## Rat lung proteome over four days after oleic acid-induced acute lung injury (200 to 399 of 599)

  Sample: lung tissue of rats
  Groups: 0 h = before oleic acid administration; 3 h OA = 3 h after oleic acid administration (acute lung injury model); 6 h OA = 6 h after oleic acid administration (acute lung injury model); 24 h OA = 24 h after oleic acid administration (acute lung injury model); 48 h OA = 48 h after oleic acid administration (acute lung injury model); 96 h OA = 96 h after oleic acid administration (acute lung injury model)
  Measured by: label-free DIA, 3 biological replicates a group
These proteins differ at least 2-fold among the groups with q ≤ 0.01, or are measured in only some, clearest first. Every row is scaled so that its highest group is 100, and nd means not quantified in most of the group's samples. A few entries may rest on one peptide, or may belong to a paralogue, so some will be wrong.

gene,protein,0 h,3 h OA,6 h OA,24 h OA,48 h OA,96 h OA
Hpx,Hemopexin,21,100,90,36,46,26
A1i3,Alpha-1-inhibitor 3,25,100,83,59,78,22
Igfbp3,Insulin-like growth factor-binding protein 3,20,100,88,34,41,19
Cebpd,CCAAT/enhancer-binding protein delta,27,100,91,33,35,42
Apoa4,Apolipoprotein A-IV,21,100,85,29,26,26
Itih4,Inter-alpha-trypsin inhibitor heavy chain 4,21,100,96,38,40,27
Anxa5,Annexin A5,100,30,70,85,69,92
Rbp4,Retinol-binding protein 4,20,100,76,32,27,15
Igg-2a,Ig gamma-2A chain C region,15,54,100,30,53,22
C3,Complement C3,20,100,92,41,40,23
Folr2,Folate receptor beta,23,17,24,35,100,38
Anln,"Anillin, actin binding protein",18,nd,38,43,100,34
Serping1,Plasma protease C1 inhibitor,25,100,95,43,54,31
Hhip,Hedgehog-interacting protein,83,58,40,72,100,78
Ahsp,Alpha hemoglobin stabilizing protein,100,47,42,50,22,38
Apoh,Beta-2-glycoprotein 1,22,100,82,37,42,19
Clec12a,C-type lectin domain family 12 member A,25,73,64,68,100,52
Cplane1,Ciliogenesis and planar polarity effector complex subunit 1,18,100,69,33,41,21
Inhca,Inhibitor of carbonic anhydrase,21,100,86,39,58,18
ZNF418,Zinc finger protein 418,22,100,63,24,20,19
Maff,MAF bZIP transcription factor F,35,82,100,42,35,36
Ctsd,Cathepsin D,30,42,36,55,100,70
Spon2,Spondin-2,83,55,26,59,66,100
Slc43a3,"Solute carrier family 43, member 3",58,100,72,32,23,67
Npc2,NPC intracellular cholesterol transporter 2,33,43,36,67,100,65
F13b,Coagulation factor XIII B chain,27,100,95,45,50,23
Hgfac,HGF activator,22,100,73,27,40,22
Gna15,Guanine nucleotide-binding protein subunit alpha-15,26,57,56,53,100,86
C1qc,Complement C1q subcomponent subunit C,26,100,83,60,79,35
Zbtb16,Promyelocytic leukemia zinc finger protein,39,80,100,39,28,55
Il1r2,Interleukin-1 receptor type 2,nd,100,78,22,22,nd
Prg3,"Proteoglycan 3, pro eosinophil major basic protein 2",19,31,28,83,100,65
LOC100911413,Deleted in malignant brain tumors 1 protein,23,77,100,38,50,34
Gp1ba,Glycoprotein Ib platelet subunit alpha,40,100,88,46,27,37
Lig1,DNA ligase 1,43,36,39,66,100,43
Alg13,UDP-N-acetylglucosamine transferase subunit ALG13,40,100,48,29,31,25
Cfhr1,Complement factor H-related 1,26,100,91,58,63,29
Clu,Clusterin,27,97,100,45,36,26
F2,Prothrombin,27,100,92,36,36,27
Adgrg3,Adhesion G protein-coupled receptor G3,32,100,70,37,31,28
Cfh,Complement factor H,23,100,79,41,50,29
Ttr,Transthyretin,22,90,100,59,50,20
Ctsb,Cathepsin B,28,29,33,43,100,41
Bmx,Tyrosine-protein kinase,35,100,85,50,22,40
ENSRNOG00000070657,SAYSvFN domain-containing protein,100,58,58,32,21,29
Orm1,Alpha-1-acid glycoprotein,19,100,56,45,80,33
Chaf1a,Chromatin assembly factor 1 subunit A,24,25,30,56,100,31
C1s,Complement C1s subcomponent,33,100,86,55,45,30
Pfkfb2,"6-phosphofructo-2-kinase/fructose-2,6-bisphosphatase 2",40,47,52,68,100,57
Serpina4,Serpin family A member 4,28,100,77,47,51,25
Zwilch,Protein zwilch,22,33,33,35,100,33
Prg4,Proteoglycan 4,28,75,76,72,100,54
Fth1,Ferritin heavy chain,25,30,41,64,100,45
Lgmn,Legumain,34,32,39,61,100,43
Pglyrp2,Peptidoglycan recognition protein 2,26,100,71,42,37,21
Proc,Vitamin K-dependent protein C,32,100,75,46,42,30
P02761,Major urinary protein,24,100,64,24,48,19
Ncapg,"Non-SMC condensin I complex, subunit G",25,38,27,35,100,30
Pfkfb4,"6-phosphofructo-2-kinase/fructose-2,6-bisphosphatase 4",34,100,80,47,59,44
Il18,Interleukin-18,32,44,34,58,100,56
Ear1,"Eosinophil-associated, ribonuclease A family, member 1",23,27,25,76,100,60
Il1rn,Interleukin-1 receptor antagonist protein,36,100,87,65,66,48
C6,Complement component C6,19,100,78,63,53,21
Gp5,Platelet glycoprotein V,63,100,71,58,28,48
Pcsk9,Proprotein convertase subtilisin/kexin type 9,24,100,74,41,27,19
Ugdh,UDP-glucose 6-dehydrogenase,33,42,57,62,100,43
Pigr,Polymeric immunoglobulin receptor,29,50,47,52,100,27
Tshr,Thyrotropin receptor,26,100,60,35,31,26
AABR07060872.1,Ig-like domain-containing protein,20,100,75,50,84,30
Cfd,Complement factor D,28,100,92,49,64,36
Alox12,Polyunsaturated fatty acid lipoxygenase ALOX12,38,100,55,45,30,35
Lin54,Protein lin-54 homolog,100,30,42,79,75,72
Ncapd2,Condensin complex subunit 1,26,35,35,38,100,31
Enpp3,Ectonucleotide pyrophosphatase/phosphodiesterase family member 3,26,36,56,77,100,45
Tnfrsf1b,Tumor necrosis factor receptor superfamily member 1B,31,100,87,55,66,41
Cd300le,Cd300 molecule-like family member E,31,47,52,64,100,29
Siglec1,Sialic acid binding Ig like lectin 1,22,24,27,38,100,39
Cpamd8,"C3 and PZP-like, alpha-2-macroglobulin domain containing 8",22,91,100,69,53,39
Emb,Embigin,34,100,60,37,35,38
C8a,Complement C8 alpha chain,24,100,86,44,57,29
Ncf2,Neutrophil cytosol factor 2,40,100,91,64,96,60
Rhag,Ammonium transporter Rh type A,42,100,64,42,33,43
Slc4a1,Band 3 anion transport protein,48,100,77,45,32,46
Fcgr2,Low affinity immunoglobulin gamma Fc region receptor II,29,52,60,66,100,51
Glrx,Glutaredoxin-1,46,100,83,56,58,51
Retnlg,Resistin-like gamma,26,100,90,60,67,45
Krtdap,Keratinocyte differentiation-associated protein,28,100,67,35,nd,26
Hsd17b7,3-keto-steroid reductase/17-beta-hydroxysteroid dehydrogenase 7,46,34,42,65,100,48
Tubb1,Tubulin beta chain,58,100,67,59,28,41
Serpinb10,Serpin B10,46,91,100,57,41,43
C1r,complement subcomponent C1r,33,100,97,52,50,34
Pld3,5'-3' exonuclease PLD3,35,38,38,52,100,60
Kif4a,Kinesin family member 4A,27,31,29,33,100,31
Plaur,Urokinase plasminogen activator surface receptor,25,73,100,51,72,29
P01883,Ig delta chain C region,40,100,27,38,32,22
Ctps1,CTP synthase,36,40,48,68,100,37
Racgap1,Rac GTPase-activating protein 1,28,35,nd,57,100,33
Ambp,Protein AMBP,32,100,88,44,40,26
F7,Coagulation factor VII,33,100,81,46,36,38
Spc25,Kinetochore protein Spc25,28,33,30,39,100,39
Or1m1,Olfactory receptor,87,32,62,81,65,100
Obp3,Alpha-2u globulin PGCL4,31,87,100,39,34,22
Il4r,Interleukin-4 receptor subunit alpha,42,82,100,47,45,46
Card14,"Caspase recruitment domain family, member 14",nd,nd,nd,76,100,27
Shcbp1,SHC binding and spindle associated 1,nd,nd,23,49,100,56
C8b,Complement component C8 beta chain,24,100,86,43,55,26
Ripk3,Receptor-interacting serine/threonine-protein kinase 3,34,44,55,63,100,34
Serpind1,Heparin cofactor 2,27,100,77,39,50,27
Adamts1,A disintegrin and metalloproteinase with thrombospondin motifs 1,46,100,88,50,35,44
Slc14a1,Urea transporter 1,49,100,67,45,30,48
Adam19,ADAM metallopeptidase domain 19,37,41,28,55,100,48
C1qa,Complement C1q subcomponent subunit A,27,100,63,52,80,38
Lst1,Leukocyte specific transcript 1,34,100,79,57,78,39
Slc11a2,Natural resistance-associated macrophage protein 2,34,100,82,38,47,42
Selp,P-selectin,41,100,59,50,31,38
Atrn,Attractin,35,100,88,63,79,29
Itgb7,Integrin beta,39,100,64,55,40,53
Il1r1,Interleukin-1 receptor type 1,38,64,100,56,50,36
Cyp2e1,Cytochrome P450 2E1,100,83,83,43,25,91
Lrrc32,Leucine rich repeat containing 32,38,100,95,50,33,41
Adam8,ADAM metallopeptidase domain 8,34,100,97,49,55,48
Mcm6,DNA replication licensing factor MCM6,30,37,36,48,100,45
Rps27,Small ribosomal subunit protein eS27,32,34,55,59,100,59
Pcna,Proliferating cell nuclear antigen,36,37,37,53,100,38
Zfp36,mRNA decay activator protein ZFP36,nd,100,54,27,32,nd
Vstm1,V-set and transmembrane domain containing 1,nd,100,86,33,28,25
Chp2,Calcineurin B homologous protein 2,100,80,64,57,25,53
Dnajc9,DnaJ heat shock protein family (Hsp40) member C9,100,85,46,23,37,34
Prmt3,Protein arginine N-methyltransferase 3,36,49,49,70,100,48
Hbe2,Epsilon 2 globin,45,100,57,41,35,41
Hmgcr,3-hydroxy-3-methylglutaryl-coenzyme A reductase,37,49,50,80,100,32
Mvd,Diphosphomevalonate decarboxylase,39,41,43,68,100,50
ENSRNOG00000068649,Ig-like domain-containing protein,nd,96,100,34,61,28
Pla2g2a,"Phospholipase A2, membrane associated",40,100,58,41,28,34
Egfr,Receptor protein-tyrosine kinase,30,100,81,46,45,29
Cfhr2l1,Cfh protein,33,88,100,51,48,29
Kpna2,Importin subunit alpha,38,38,47,64,100,40
Emcn,Endomucin,100,69,54,49,34,55
Ank1,Ankyrin 1,52,100,81,49,36,48
Fanci,FA complementation group I,25,53,43,43,100,41
F13a1,Coagulation factor XIII A chain,42,100,68,58,42,38
Ndufb11,"NADH dehydrogenase [ubiquinone] 1 beta subcomplex subunit 11, mitochondrial",100,91,52,49,28,62
Medag,Mesenteric estrogen-dependent adipogenesis,nd,77,100,33,25,nd
Mmp19,Matrix metallopeptidase 19,35,66,100,53,55,43
Mpeg1,Macrophage-expressed gene 1 protein,34,77,63,69,100,50
Tc2n,"Tandem C2 domains, nuclear",49,55,32,89,100,55
Tgm2,Protein-glutamine gamma-glutamyltransferase 2,100,33,35,43,37,48
B3gnt2,Hexosyltransferase,37,100,78,62,77,49
Fibin,Fin bud initiation factor homolog,64,57,37,43,81,100
Epb42,Erythrocyte membrane protein band 4.2,51,100,81,46,37,48
Slc16a9,Monocarboxylate transporter 9,100,39,44,54,43,51
Cybb,Cytochrome b-245 heavy chain,40,100,81,53,58,57
Max,Protein max,34,nd,29,69,100,34
Sema4a,Semaphorin 4A,41,59,77,75,100,59
Matk,Megakaryocyte-associated tyrosine-protein kinase,36,50,44,85,100,47
Hbb,Hemoglobin subunit beta-1,43,70,100,44,37,37
Isg20,Interferon stimulated exonuclease 20,51,50,45,68,100,57
Nedd9,"Neural precursor cell expressed, developmentally down-regulated 9",100,46,48,74,82,81
Psap,Prosaposin,43,68,65,69,100,59
Fpr2,Formyl peptide receptor 2,nd,92,100,29,nd,nd
ENSRNOG00000062608,Ig-like domain-containing protein,29,87,82,97,100,31
Crispld2,Cysteine-rich secretory protein LCCL domain containing 2,47,100,99,42,38,45
C9,Complement component C9,29,100,91,51,61,35
Tgfbr1,TGF-beta receptor type-1,44,43,41,56,100,53
Hbe1l-ps1,"Hemoglobin subunit epsilon 1 like, pseudogene 1",52,100,68,44,45,42
Cep55,Centrosomal protein of 55 kDa,30,nd,nd,56,100,30
Sptb,Spectrin beta chain,50,100,76,48,36,47
Wif1,Wnt inhibitory factor 1,100,49,32,75,46,84
Oat,"Ornithine aminotransferase, mitochondrial",45,44,47,62,100,46
Noct,Nocturnin,31,100,87,65,42,42
Itgb2,Integrin beta,38,100,92,58,69,48
Smpdl3a,Cyclic GMP-AMP phosphodiesterase SMPDL3A,34,64,49,46,100,55
Smc4,Structural maintenance of chromosomes protein,31,44,35,42,100,39
Spta1,"Spectrin, alpha, erythrocytic 1",49,100,83,47,36,46
Sod3,Extracellular superoxide dismutase [Cu-Zn],37,66,100,35,64,31
Ankrd40,Ankyrin repeat domain 40,55,43,69,78,100,44
Mthfd2,methenyltetrahydrofolate cyclohydrolase,49,80,90,82,100,52
Il1rap,Interleukin-1 receptor accessory protein,39,100,91,52,58,38
Gnaz,Guanine nucleotide-binding protein G(z) subunit alpha,67,100,91,55,36,62
Reln,Reelin,47,90,100,nd,37,47
Slc40a1,Ferroportin,61,100,62,41,53,74
Rps5,Small ribosomal subunit protein uS7,54,49,57,73,100,67
Fth1-ps5,Ferritin,32,38,53,100,92,67
C1qb,Complement C1q subcomponent subunit B,32,100,64,54,80,34
Dohh,Deoxyhypusine hydroxylase,45,48,64,76,100,50
Tmed2,Transmembrane emp24 domain-containing protein 2,65,32,65,86,100,80
Ednra,Endothelin-1 receptor,100,95,63,69,44,82
Ccn1,CCN family member 1,nd,88,100,42,39,29
Cdkn1a,Cyclin-dependent kinase inhibitor 1A,41,84,96,54,100,52
Foxo3,Forkhead box O3,66,87,100,47,43,45
Dctpp1,dCTP pyrophosphatase 1,31,38,29,38,100,39
Ifi30,Gamma-interferon-inducible lysosomal thiol reductase,39,49,50,73,100,69
Ppbp,CXC chemokine RTCK1,94,100,90,70,34,55
Rpl22l3,Similar to ribosomal protein L22 like 1,31,39,37,55,100,38
Kel,Kell metallo-endopeptidase (Kell blood group),43,100,93,50,52,37
Scnn1a,Epithelial sodium channel subunit alpha,43,62,100,65,73,39
Treml1,Triggering receptor expressed on myeloid cells-like 1,94,100,81,87,32,52
Agmo,Alkylglycerol monooxygenase,82,100,86,59,40,89
Rfesd,Rieske (Fe-S) domain containing,62,100,75,60,43,51
Hba1,Hemoglobin subunit alpha-1/2,50,87,100,51,43,45